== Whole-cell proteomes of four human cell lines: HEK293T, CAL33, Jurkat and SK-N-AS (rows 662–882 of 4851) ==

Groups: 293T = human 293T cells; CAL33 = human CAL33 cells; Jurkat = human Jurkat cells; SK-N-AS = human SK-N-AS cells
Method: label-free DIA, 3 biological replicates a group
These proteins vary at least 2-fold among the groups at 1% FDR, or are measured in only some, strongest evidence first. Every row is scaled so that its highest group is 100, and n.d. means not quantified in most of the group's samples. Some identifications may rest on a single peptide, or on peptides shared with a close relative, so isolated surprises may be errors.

PTPRF (Receptor-type tyrosine-protein phosphatase F): 293T = 100, CAL33 = 94, Jurkat = 20, SK-N-AS = 58; FAM89A (Protein FAM89A): 293T = 50, CAL33 = 19, Jurkat = 8, SK-N-AS = 100; MIA3 (Transport and Golgi organization protein 1 homolog): 293T = 69, CAL33 = 45, Jurkat = 22, SK-N-AS = 100; RET (Proto-oncogene tyrosine-protein kinase receptor Ret): 293T = 6, CAL33 = n.d., Jurkat = n.d., SK-N-AS = 100; CTH (Cystathionine gamma-lyase): 293T = 100, CAL33 = 15, Jurkat = 31, SK-N-AS = 34; GPC6 (Glypican-6): 293T = 100, CAL33 = 10, Jurkat = 78, SK-N-AS = 68; PRKAR1B (cAMP-dependent protein kinase type I-beta regulatory subunit): 293T = 16, CAL33 = 100, Jurkat = 41, SK-N-AS = 33; ZNF768 (Zinc finger protein 768): 293T = 100, CAL33 = 41, Jurkat = 5, SK-N-AS = 36; MLLT3 (Protein AF-9): 293T = 100, CAL33 = 16, Jurkat = 40, SK-N-AS = 13.
ICAM2 (Intercellular adhesion molecule 2): 293T = 6, CAL33 = 7, Jurkat = 100, SK-N-AS = 11; SEC11C (Signal peptidase complex catalytic subunit SEC11C): 293T = 32, CAL33 = 18, Jurkat = 100, SK-N-AS = 16; EFNB1 (Ephrin-B1): 293T = 44, CAL33 = 100, Jurkat = 12, SK-N-AS = 23; CDC42BPA (Serine/threonine-protein kinase MRCK alpha): 293T = 35, CAL33 = 18, Jurkat = 16, SK-N-AS = 100; TBL1XR1 (F-box-like/WD repeat-containing protein TBL1XR1): 293T = 22, CAL33 = 100, Jurkat = 78, SK-N-AS = 47; SLC6A9 (Sodium- and chloride-dependent glycine transporter 1): 293T = 3, CAL33 = 100, Jurkat = 3, SK-N-AS = 8; SYAP1 (Synapse-associated protein 1): 293T = 100, CAL33 = 63, Jurkat = 18, SK-N-AS = 67; ATP13A1 (Endoplasmic reticulum transmembrane helix translocase): 293T = 23, CAL33 = 20, Jurkat = 50, SK-N-AS = 100; EML4 (Echinoderm microtubule-associated protein-like 4): 293T = 56, CAL33 = 67, Jurkat = 18, SK-N-AS = 100.
INA (Alpha-internexin): 293T = 100, CAL33 = 3, Jurkat = 11, SK-N-AS = 22; KCTD15 (BTB/POZ domain-containing protein KCTD15): 293T = 100, CAL33 = 47, Jurkat = 13, SK-N-AS = 63; TAOK3 (Serine/threonine-protein kinase TAO3): 293T = 16, CAL33 = 49, Jurkat = 100, SK-N-AS = 54; SACS (Sacsin): 293T = 61, CAL33 = 14, Jurkat = 88, SK-N-AS = 100; NEFL (Neurofilament light polypeptide): 293T = 100, CAL33 = 8, Jurkat = 4, SK-N-AS = 8; TUBB6 (Tubulin beta-6 chain): 293T = 49, CAL33 = 98, Jurkat = 18, SK-N-AS = 100; FGD3 (FYVE, RhoGEF and PH domain-containing protein 3): 293T = 18, CAL33 = 9, Jurkat = 100, SK-N-AS = 12; ZNF22 (Zinc finger protein 22): 293T = 24, CAL33 = 9, Jurkat = 100, SK-N-AS = 21; MELTF (Melanotransferrin): 293T = 4, CAL33 = 100, Jurkat = n.d., SK-N-AS = 51.
MPP7 (MAGUK p55 subfamily member 7): 293T = 30, CAL33 = 100, Jurkat = 5, SK-N-AS = 11; ADD2 (Beta-adducin): 293T = 15, CAL33 = 100, Jurkat = 11, SK-N-AS = n.d.; NECTIN1 (Nectin-1): 293T = 3, CAL33 = 100, Jurkat = 11, SK-N-AS = 6; RRAS2 (Ras-related protein R-Ras2): 293T = 33, CAL33 = 100, Jurkat = 19, SK-N-AS = 50; PRR3 (Proline-rich protein 3): 293T = 51, CAL33 = 7, Jurkat = 100, SK-N-AS = 80; NCDN (Neurochondrin): 293T = 100, CAL33 = 57, Jurkat = 19, SK-N-AS = 61; ZNF655 (Zinc finger protein 655): 293T = 100, CAL33 = 7, Jurkat = 90, SK-N-AS = 79; EPHB2 (Ephrin type-B receptor 2): 293T = 12, CAL33 = 100, Jurkat = 19, SK-N-AS = 47; EPHX2 (Bifunctional epoxide hydrolase 2): 293T = 13, CAL33 = 9, Jurkat = 100, SK-N-AS = 37.
STAT2 (Signal transducer and activator of transcription 2): 293T = 16, CAL33 = 71, Jurkat = 34, SK-N-AS = 100; TRIM56 (E3 ubiquitin-protein ligase TRIM56): 293T = 18, CAL33 = 100, Jurkat = 81, SK-N-AS = 65; FAM169A (Soluble lamin-associated protein of 75 kDa): 293T = 100, CAL33 = 83, Jurkat = 100, SK-N-AS = 13; AKAP12 (A-kinase anchor protein 12): 293T = 100, CAL33 = 13, Jurkat = 10, SK-N-AS = 79; MVK (Mevalonate kinase): 293T = 18, CAL33 = 60, Jurkat = 34, SK-N-AS = 100; SAPCD2 (Suppressor APC domain-containing protein 2): 293T = 35, CAL33 = 100, Jurkat = 28, SK-N-AS = 14; EPB41L3 (Band 4.1-like protein 3): 293T = 84, CAL33 = 9, Jurkat = 10, SK-N-AS = 100; FBLN1 (Fibulin-1): 293T = 22, CAL33 = 39, Jurkat = 9, SK-N-AS = 100; SHTN1 (Shootin-1): 293T = 57, CAL33 = 100, Jurkat = 19, SK-N-AS = 34.
MYOF (Myoferlin): 293T = 15, CAL33 = 100, Jurkat = 10, SK-N-AS = 11; C6orf47 (Uncharacterized protein C6orf47): 293T = 33, CAL33 = 100, Jurkat = 10, SK-N-AS = 32; ARHGAP12 (Rho GTPase-activating protein 12): 293T = 51, CAL33 = 71, Jurkat = 17, SK-N-AS = 100; TLE3 (Transducin-like enhancer protein 3): 293T = 100, CAL33 = 68, Jurkat = 84, SK-N-AS = 21; DLGAP4 (Disks large-associated protein 4): 293T = 18, CAL33 = 100, Jurkat = 32, SK-N-AS = 65; EDEM3 (ER degradation-enhancing alpha-mannosidase-like protein 3): 293T = 21, CAL33 = 20, Jurkat = 31, SK-N-AS = 100; AASS (Alpha-aminoadipic semialdehyde synthase, mitochondrial): 293T = 100, CAL33 = 11, Jurkat = 46, SK-N-AS = 47; CMTM3 (CKLF-like MARVEL transmembrane domain-containing protein 3): 293T = 14, CAL33 = 32, Jurkat = 100, SK-N-AS = 86; DEF6 (Differentially expressed in FDCP 6 homolog): 293T = 9, CAL33 = 49, Jurkat = 100, SK-N-AS = 8.
SMPD1 (Sphingomyelin phosphodiesterase): 293T = 42, CAL33 = 14, Jurkat = 8, SK-N-AS = 100; TMX3 (Protein disulfide-isomerase TMX3): 293T = 20, CAL33 = 35, Jurkat = 32, SK-N-AS = 100; AKAP13 (A-kinase anchor protein 13): 293T = 46, CAL33 = 100, Jurkat = 21, SK-N-AS = 59; PTK7 (Inactive tyrosine-protein kinase 7): 293T = 32, CAL33 = 100, Jurkat = 22, SK-N-AS = 71; HOMER3 (Homer protein homolog 3): 293T = 12, CAL33 = 100, Jurkat = 31, SK-N-AS = 85; DACH1 (Dachshund homolog 1): 293T = 57, CAL33 = 5, Jurkat = 11, SK-N-AS = 100; LNPEP (Leucyl-cystinyl aminopeptidase): 293T = 19, CAL33 = 98, Jurkat = 100, SK-N-AS = 46; GRK2 (Beta-adrenergic receptor kinase 1): 293T = 21, CAL33 = 26, Jurkat = 100, SK-N-AS = 21; ARR3 (Arrestin-C): 293T = 67, CAL33 = 18, Jurkat = 100, SK-N-AS = 91.
CHD1 (Chromodomain-helicase-DNA-binding protein 1): 293T = 57, CAL33 = 37, Jurkat = 100, SK-N-AS = 23; FKBP7 (Peptidyl-prolyl cis-trans isomerase FKBP7): 293T = 60, CAL33 = 7, Jurkat = 28, SK-N-AS = 100; GGCT (Gamma-glutamylcyclotransferase): 293T = 22, CAL33 = 100, Jurkat = 16, SK-N-AS = 35; EHMT1 (Histone-lysine N-methyltransferase EHMT1): 293T = 50, CAL33 = 100, Jurkat = 21, SK-N-AS = 71; TRIM67 (Tripartite motif-containing protein 67): 293T = n.d., CAL33 = 4, Jurkat = n.d., SK-N-AS = 100; ZMPSTE24 (CAAX prenyl protease 1 homolog): 293T = 68, CAL33 = 97, Jurkat = 22, SK-N-AS = 100; ZDHHC5 (Palmitoyltransferase ZDHHC5): 293T = 20, CAL33 = 100, Jurkat = 17, SK-N-AS = 21; NAB2 (NGFI-A-binding protein 2): 293T = 29, CAL33 = 100, Jurkat = 18, SK-N-AS = 89; ABCC1 (Multidrug resistance-associated protein 1): 293T = 21, CAL33 = 100, Jurkat = 58, SK-N-AS = 32.
PKP3 (Plakophilin-3): 293T = 9, CAL33 = 100, Jurkat = 8, SK-N-AS = 7; SUZ12 (Polycomb protein SUZ12): 293T = 67, CAL33 = 45, Jurkat = 100, SK-N-AS = 21; HDAC1 (Histone deacetylase 1): 293T = 54, CAL33 = 47, Jurkat = 100, SK-N-AS = 23; AP1S3 (AP-1 complex subunit sigma-3): 293T = 25, CAL33 = 100, Jurkat = 5, SK-N-AS = 3; TNIK (TRAF2 and NCK-interacting protein kinase): 293T = 36, CAL33 = 7, Jurkat = 14, SK-N-AS = 100; ACSF3 (Malonate--CoA ligase ACSF3, mitochondrial): 293T = 15, CAL33 = 23, Jurkat = 100, SK-N-AS = 14; COMT (Catechol O-methyltransferase): 293T = 24, CAL33 = 100, Jurkat = 35, SK-N-AS = 22; NIPSNAP3A (Protein NipSnap homolog 3A): 293T = 36, CAL33 = 22, Jurkat = 100, SK-N-AS = 58; CTSB (Cathepsin B): 293T = 22, CAL33 = 100, Jurkat = 22, SK-N-AS = 74.
GCLC (Glutamate--cysteine ligase catalytic subunit): 293T = 24, CAL33 = 100, Jurkat = 48, SK-N-AS = 21; NSUN5 (28S rRNA (cytosine-C(5))-methyltransferase): 293T = 46, CAL33 = 68, Jurkat = 100, SK-N-AS = 20; ARMCX3 (Armadillo repeat-containing X-linked protein 3): 293T = 80, CAL33 = 21, Jurkat = 40, SK-N-AS = 100; MICAL2 ([F-actin]-monooxygenase MICAL2): 293T = 4, CAL33 = 20, Jurkat = n.d., SK-N-AS = 100; SORT1 (Sortilin): 293T = 82, CAL33 = 14, Jurkat = 100, SK-N-AS = 10; PDP1 ([Pyruvate dehydrogenase [acetyl-transferring]]-phosphatase 1, mitochondrial): 293T = 17, CAL33 = 100, Jurkat = 27, SK-N-AS = 52; HMCES (Abasic site processing protein HMCES): 293T = 41, CAL33 = 100, Jurkat = 42, SK-N-AS = 20; HVCN1 (Voltage-gated hydrogen channel 1): 293T = 5, CAL33 = 100, Jurkat = 65, SK-N-AS = n.d.; ENDOD1 (Endonuclease domain-containing 1 protein): 293T = 19, CAL33 = 80, Jurkat = 51, SK-N-AS = 100.
FAM3C (Protein FAM3C): 293T = 39, CAL33 = 100, Jurkat = 17, SK-N-AS = 58; SPIRE1 (Protein spire homolog 1): 293T = 60, CAL33 = 100, Jurkat = 13, SK-N-AS = 90; VPS13C (Intermembrane lipid transfer protein VPS13C): 293T = 23, CAL33 = 28, Jurkat = 100, SK-N-AS = 37; ITPR2 (Inositol 1,4,5-trisphosphate-gated calcium channel ITPR2): 293T = 33, CAL33 = 18, Jurkat = 90, SK-N-AS = 100; DAP (Death-associated protein 1): 293T = 24, CAL33 = 17, Jurkat = 42, SK-N-AS = 100; DCP1B (mRNA-decapping enzyme 1B): 293T = 88, CAL33 = 9, Jurkat = 100, SK-N-AS = 76; DTX2 (Probable E3 ubiquitin-protein ligase DTX2): 293T = 13, CAL33 = 100, Jurkat = 19, SK-N-AS = 10; AJUBA (LIM domain-containing protein ajuba): 293T = 11, CAL33 = 100, Jurkat = 11, SK-N-AS = 17; MTF2 (Metal-response element-binding transcription factor 2): 293T = 100, CAL33 = 33, Jurkat = 87, SK-N-AS = 13.
LDLRAP1 (Low density lipoprotein receptor adapter protein 1): 293T = 40, CAL33 = 100, Jurkat = 12, SK-N-AS = 12; TRIM29 (Tripartite motif-containing protein 29): 293T = 15, CAL33 = 100, Jurkat = 9, SK-N-AS = 8; ZNF703 (Zinc finger protein 703): 293T = 100, CAL33 = 3, Jurkat = 3, SK-N-AS = 3; ADAM15 (Disintegrin and metalloproteinase domain-containing protein 15): 293T = 32, CAL33 = 100, Jurkat = 9, SK-N-AS = 54; MYADM (Myeloid-associated differentiation marker): 293T = 13, CAL33 = 100, Jurkat = 44, SK-N-AS = 73; DUSP23 (Dual specificity protein phosphatase 23): 293T = 3, CAL33 = 100, Jurkat = n.d., SK-N-AS = 2; NME7 (Nucleoside diphosphate kinase homolog 7): 293T = 60, CAL33 = 23, Jurkat = 68, SK-N-AS = 100; ARHGAP19 (Rho GTPase-activating protein 19): 293T = 62, CAL33 = 16, Jurkat = 100, SK-N-AS = 14; GSN (Gelsolin): 293T = 41, CAL33 = 100, Jurkat = 21, SK-N-AS = 89.
IGSF8 (Immunoglobulin superfamily member 8): 293T = 24, CAL33 = 18, Jurkat = 100, SK-N-AS = 57; FHL3 (Four and a half LIM domains protein 3): 293T = 28, CAL33 = 34, Jurkat = 18, SK-N-AS = 100; ZNF689 (Zinc finger protein 689): 293T = 100, CAL33 = 13, Jurkat = 22, SK-N-AS = 14; ATL1 (Atlastin-1): 293T = 28, CAL33 = 15, Jurkat = 11, SK-N-AS = 100; SH3PXD2A (SH3 and PX domain-containing protein 2A): 293T = 35, CAL33 = 100, Jurkat = 18, SK-N-AS = 26; RXRA (Retinoic acid receptor RXR-alpha): 293T = 22, CAL33 = 100, Jurkat = 40, SK-N-AS = 10; CYRIA (CYFIP-related Rac1 interactor A): 293T = 28, CAL33 = 92, Jurkat = 100, SK-N-AS = 6; LXN (Latexin): 293T = 100, CAL33 = n.d., Jurkat = 5, SK-N-AS = n.d.; ABCB6 (ATP-binding cassette sub-family B member 6): 293T = 17, CAL33 = 24, Jurkat = 14, SK-N-AS = 100.
IFIT3 (Interferon-induced protein with tetratricopeptide repeats 3): 293T = 20, CAL33 = 100, Jurkat = 9, SK-N-AS = 9; ECE1 (Endothelin-converting enzyme 1): 293T = 26, CAL33 = 47, Jurkat = 20, SK-N-AS = 100; DHRS1 (Dehydrogenase/reductase SDR family member 1): 293T = 17, CAL33 = 100, Jurkat = 25, SK-N-AS = 61; ZC3H6 (Zinc finger CCCH domain-containing protein 6): 293T = 2, CAL33 = n.d., Jurkat = 100, SK-N-AS = 41; TM7SF3 (Transmembrane 7 superfamily member 3): 293T = 11, CAL33 = 16, Jurkat = 100, SK-N-AS = 19; DIABLO (Diablo IAP-binding mitochondrial protein): 293T = 49, CAL33 = 19, Jurkat = 61, SK-N-AS = 100; MBOAT7 (Membrane-bound acylglycerophosphatidylinositol O-acyltransferase MBOAT7): 293T = 17, CAL33 = 59, Jurkat = 18, SK-N-AS = 100; HERC6 (Probable E3 ubiquitin-protein ligase HERC6): 293T = 6, CAL33 = 100, Jurkat = 7, SK-N-AS = 6; CTSL (Procathepsin L): 293T = 61, CAL33 = 100, Jurkat = 8, SK-N-AS = 76.
EDEM1 (ER degradation-enhancing alpha-mannosidase-like protein 1): 293T = 10, CAL33 = 14, Jurkat = 100, SK-N-AS = 16; EIF2B1 (Translation initiation factor eIF2B subunit alpha): 293T = 43, CAL33 = 18, Jurkat = 56, SK-N-AS = 100; PSAT1 (Phosphoserine aminotransferase): 293T = 61, CAL33 = 90, Jurkat = 100, SK-N-AS = 22; AACS (Acetoacetyl-CoA synthetase): 293T = 25, CAL33 = 31, Jurkat = 20, SK-N-AS = 100; CLCC1 (Chloride channel CLIC-like protein 1): 293T = 100, CAL33 = 54, Jurkat = 19, SK-N-AS = 76; OXCT1 (Succinyl-CoA:3-ketoacid coenzyme A transferase 1, mitochondrial): 293T = 21, CAL33 = 26, Jurkat = 100, SK-N-AS = 38; EED (Polycomb protein EED): 293T = 62, CAL33 = 56, Jurkat = 100, SK-N-AS = 20; VAV2 (Guanine nucleotide exchange factor VAV2): 293T = 23, CAL33 = 74, Jurkat = 19, SK-N-AS = 100; PFKP (ATP-dependent 6-phosphofructokinase, platelet type): 293T = 23, CAL33 = 70, Jurkat = 78, SK-N-AS = 100.
RHOG (Rho-related GTP-binding protein RhoG): 293T = 16, CAL33 = 51, Jurkat = 100, SK-N-AS = 40; COA6 (Cytochrome c oxidase assembly factor 6 homolog): 293T = 100, CAL33 = 29, Jurkat = 73, SK-N-AS = 23; KANK2 (KN motif and ankyrin repeat domain-containing protein 2): 293T = 19, CAL33 = 45, Jurkat = 12, SK-N-AS = 100; GOLGA1 (Golgin subfamily A member 1): 293T = 36, CAL33 = 100, Jurkat = 14, SK-N-AS = 71; PALS1 (Protein PALS1): 293T = 63, CAL33 = 100, Jurkat = 14, SK-N-AS = 54; TJP1 (Tight junction protein 1 (Zona occludens 1), isoform CRA_a): 293T = 30, CAL33 = 100, Jurkat = 10, SK-N-AS = 53; ARPC1B (Actin-related protein 2/3 complex subunit 1B): 293T = 21, CAL33 = 87, Jurkat = 100, SK-N-AS = 73; ELOVL1 (Very long chain fatty acid elongase 1): 293T = 16, CAL33 = 100, Jurkat = 22, SK-N-AS = 59; TSPYL1 (Testis-specific Y-encoded-like protein 1): 293T = 100, CAL33 = 75, Jurkat = 23, SK-N-AS = 20.
TCEAL4 (Transcription elongation factor A protein-like 4): 293T = 100, CAL33 = 62, Jurkat = 10, SK-N-AS = 64; OGDH (2-oxoglutarate dehydrogenase complex component E1): 293T = 25, CAL33 = 100, Jurkat = 32, SK-N-AS = 56; SLC38A10 (Solute carrier family 38 member 10): 293T = 34, CAL33 = 51, Jurkat = 14, SK-N-AS = 100; C1GALT1C1 (C1GALT1-specific chaperone 1): 293T = 68, CAL33 = 100, Jurkat = 11, SK-N-AS = 65; SPTBN1 (Spectrin beta chain, non-erythrocytic 1): 293T = 25, CAL33 = 48, Jurkat = 78, SK-N-AS = 100; KIAA0930 (Uncharacterized protein KIAA0930): 293T = 45, CAL33 = 100, Jurkat = 41, SK-N-AS = 12; GRK6 (G protein-coupled receptor kinase 6): 293T = 67, CAL33 = 31, Jurkat = 100, SK-N-AS = 15; ARFIP1 (Arfaptin-1): 293T = 39, CAL33 = 19, Jurkat = 36, SK-N-AS = 100; TOM1L1 (TOM1-like protein 1): 293T = 80, CAL33 = 76, Jurkat = 11, SK-N-AS = 100.
KLHDC4 (Kelch domain-containing protein 4): 293T = 47, CAL33 = 32, Jurkat = 100, SK-N-AS = 17; CSNK1E (Casein kinase I isoform epsilon): 293T = 100, CAL33 = 35, Jurkat = 47, SK-N-AS = 16; KITLG (Kit ligand): 293T = 14, CAL33 = 100, Jurkat = n.d., SK-N-AS = 4; PCM1 (Pericentriolar material 1 protein): 293T = 32, CAL33 = 23, Jurkat = 100, SK-N-AS = 58; COIL (Coilin): 293T = 100, CAL33 = 54, Jurkat = 19, SK-N-AS = 68; INPP4B (Inositol polyphosphate 4-phosphatase type II): 293T = 14, CAL33 = 100, Jurkat = 10, SK-N-AS = 11; SNX4 (Sorting nexin-4): 293T = 71, CAL33 = 100, Jurkat = 19, SK-N-AS = 96; CDK5 (Cyclin-dependent kinase 5): 293T = 37, CAL33 = 19, Jurkat = 56, SK-N-AS = 100; FAM111A (Serine protease FAM111A): 293T = 13, CAL33 = 74, Jurkat = 100, SK-N-AS = 39.
NOTCH1 (Neurogenic locus notch homolog protein 1): 293T = 15, CAL33 = 100, Jurkat = 71, SK-N-AS = n.d.; ATL3 (Atlastin-3): 293T = 24, CAL33 = 65, Jurkat = 100, SK-N-AS = 63; NOL4L (Nucleolar protein 4-like): 293T = 10, CAL33 = n.d., Jurkat = 43, SK-N-AS = 100; PDIA4 (Protein disulfide-isomerase A4): 293T = 29, CAL33 = 28, Jurkat = 25, SK-N-AS = 100; CAMK4 (Calcium/calmodulin-dependent protein kinase type IV): 293T = 16, CAL33 = 69, Jurkat = 100, SK-N-AS = 55; HELLS (Lymphoid-specific helicase): 293T = 100, CAL33 = 40, Jurkat = 80, SK-N-AS = 25; WASF1 (Actin-binding protein WASF1): 293T = 93, CAL33 = 10, Jurkat = 79, SK-N-AS = 100; CDKN2A (Cyclin-dependent kinase inhibitor 2A): 293T = 100, CAL33 = 16, Jurkat = n.d., SK-N-AS = 4; GMDS (GDP-mannose 4,6 dehydratase): 293T = 33, CAL33 = 29, Jurkat = 100, SK-N-AS = 18.
GPRASP2 (G-protein coupled receptor-associated sorting protein 2): 293T = 100, CAL33 = 9, Jurkat = 14, SK-N-AS = 18; DPY19L1 (Probable C-mannosyltransferase DPY19L1): 293T = 24, CAL33 = 34, Jurkat = 18, SK-N-AS = 100; GLCCI1 (Glucocorticoid-induced transcript 1 protein): 293T = 100, CAL33 = 7, Jurkat = 40, SK-N-AS = 44; CLN3 (Battenin): 293T = 16, CAL33 = 100, Jurkat = 21, SK-N-AS = 43; PAK2 (Serine/threonine-protein kinase PAK 2): 293T = 24, CAL33 = 74, Jurkat = 100, SK-N-AS = 62; STXBP2 (Syntaxin-binding protein 2): 293T = 34, CAL33 = 74, Jurkat = 100, SK-N-AS = 14; MKRN2 (E3 ubiquitin-protein ligase makorin-2): 293T = 100, CAL33 = 17, Jurkat = 84, SK-N-AS = 42; NR2F1 (COUP transcription factor 1): 293T = 100, CAL33 = 59, Jurkat = 8, SK-N-AS = 55; NIBAN1 (Protein Niban 1): 293T = 13, CAL33 = 100, Jurkat = 6, SK-N-AS = 39.
NISCH (Nischarin): 293T = 89, CAL33 = 19, Jurkat = 100, SK-N-AS = 31; GPRC5A (Retinoic acid-induced protein 3): 293T = 17, CAL33 = 100, Jurkat = 4, SK-N-AS = 7; ARRDC1 (Arrestin domain-containing protein 1): 293T = 35, CAL33 = 100, Jurkat = 12, SK-N-AS = 19; IGF2BP3 (Insulin-like growth factor 2 mRNA-binding protein 3): 293T = 26, CAL33 = 29, Jurkat = 21, SK-N-AS = 100; EEF1AKMT2 (EEF1A lysine methyltransferase 2): 293T = 3, CAL33 = 34, Jurkat = 100, SK-N-AS = 27; FAM136A (Protein FAM136A): 293T = 65, CAL33 = 19, Jurkat = 100, SK-N-AS = 20; DBN1 (Drebrin): 293T = 52, CAL33 = 19, Jurkat = 76, SK-N-AS = 100; EZR (Ezrin): 293T = 30, CAL33 = 100, Jurkat = 43, SK-N-AS = 23; CAMK1 (Calcium/calmodulin-dependent protein kinase type 1): 293T = 100, CAL33 = 18, Jurkat = 34, SK-N-AS = 10.
CST3 (Cystatin-C): 293T = 30, CAL33 = 100, Jurkat = 7, SK-N-AS = 61; HSD17B12 (Very-long-chain 3-oxoacyl-CoA reductase): 293T = 88, CAL33 = 100, Jurkat = 22, SK-N-AS = 57; PAPSS1 (Bifunctional 3'-phosphoadenosine 5'-phosphosulfate synthase 1): 293T = 38, CAL33 = 24, Jurkat = 67, SK-N-AS = 100; APOE (Apolipoprotein E): 293T = 33, CAL33 = 100, Jurkat = 15, SK-N-AS = 88; GABARAPL2 (Gamma-aminobutyric acid receptor-associated protein-like 2): 293T = 88, CAL33 = 18, Jurkat = 100, SK-N-AS = 37; CALU (Calumenin): 293T = 31, CAL33 = 30, Jurkat = 24, SK-N-AS = 100; SIVA1 (Apoptosis regulatory protein Siva): 293T = 35, CAL33 = 34, Jurkat = 100, SK-N-AS = 12; GUSB (Beta-glucuronidase): 293T = 49, CAL33 = 15, Jurkat = 74, SK-N-AS = 100; JADE3 (Protein Jade-3): 293T = 62, CAL33 = 16, Jurkat = 100, SK-N-AS = 41.
CASP3 (Caspase-3): 293T = 38, CAL33 = 22, Jurkat = 89, SK-N-AS = 100; PLD2 (Phospholipase D2): 293T = 48, CAL33 = 100, Jurkat = 4, SK-N-AS = 8; WDR6 (tRNA (34-2'-O)-methyltransferase regulator WDR6): 293T = 100, CAL33 = 17, Jurkat = 44, SK-N-AS = 43; MRTFA (Myocardin-related transcription factor A): 293T = 88, CAL33 = 100, Jurkat = 21, SK-N-AS = 30; ECPAS (Proteasome adapter and scaffold protein ECM29): 293T = 79, CAL33 = 100, Jurkat = 25, SK-N-AS = 85; SERPINB8 (Serpin B8): 293T = 19, CAL33 = 31, Jurkat = 100, SK-N-AS = 60; SUN2 (SUN domain-containing protein 2): 293T = 21, CAL33 = 100, Jurkat = 45, SK-N-AS = 21; WFS1 (Wolframin): 293T = 71, CAL33 = 49, Jurkat = 18, SK-N-AS = 100; IL18 (Interleukin-18): 293T = n.d., CAL33 = 100, Jurkat = 4, SK-N-AS = n.d..
UNC5B (Netrin receptor UNC5B): 293T = 44, CAL33 = 50, Jurkat = 7, SK-N-AS = 100; RAD54L2 (Helicase ARIP4): 293T = 100, CAL33 = 19, Jurkat = 98, SK-N-AS = 20; RAB12 (Ras-related protein Rab-12): 293T = 45, CAL33 = 100, Jurkat = 15, SK-N-AS = 88; TMSB10 (Thymosin beta-10): 293T = 18, CAL33 = 68, Jurkat = 29, SK-N-AS = 100; RAB22A (Ras-related protein Rab-22A): 293T = 14, CAL33 = 100, Jurkat = 29, SK-N-AS = 38; YES1 (Tyrosine-protein kinase Yes): 293T = 46, CAL33 = 100, Jurkat = 18, SK-N-AS = 81; MCRIP1 (Mapk-regulated corepressor-interacting protein 1): 293T = 73, CAL33 = 23, Jurkat = 75, SK-N-AS = 100; DMAC1 (Distal membrane-arm assembly complex protein 1): 293T = 37, CAL33 = 100, Jurkat = 69, SK-N-AS = 13; DHX40 (Probable ATP-dependent RNA helicase DHX40): 293T = 100, CAL33 = 24, Jurkat = 75, SK-N-AS = 56.
APOBEC3C (DNA dC->dU-editing enzyme APOBEC-3C): 293T = 45, CAL33 = 100, Jurkat = 17, SK-N-AS = 28; PGRMC1 (Membrane-associated progesterone receptor component 1): 293T = 100, CAL33 = 35, Jurkat = 20, SK-N-AS = 80; SLC37A3 (Sugar phosphate exchanger 3): 293T = 47, CAL33 = 32, Jurkat = 13, SK-N-AS = 100; HGF (Hepatocyte growth factor): 293T = 30, CAL33 = 12, Jurkat = 10, SK-N-AS = 100; KRCC1 (Lysine-rich coiled-coil protein 1): 293T = 13, CAL33 = 100, Jurkat = 34, SK-N-AS = 37.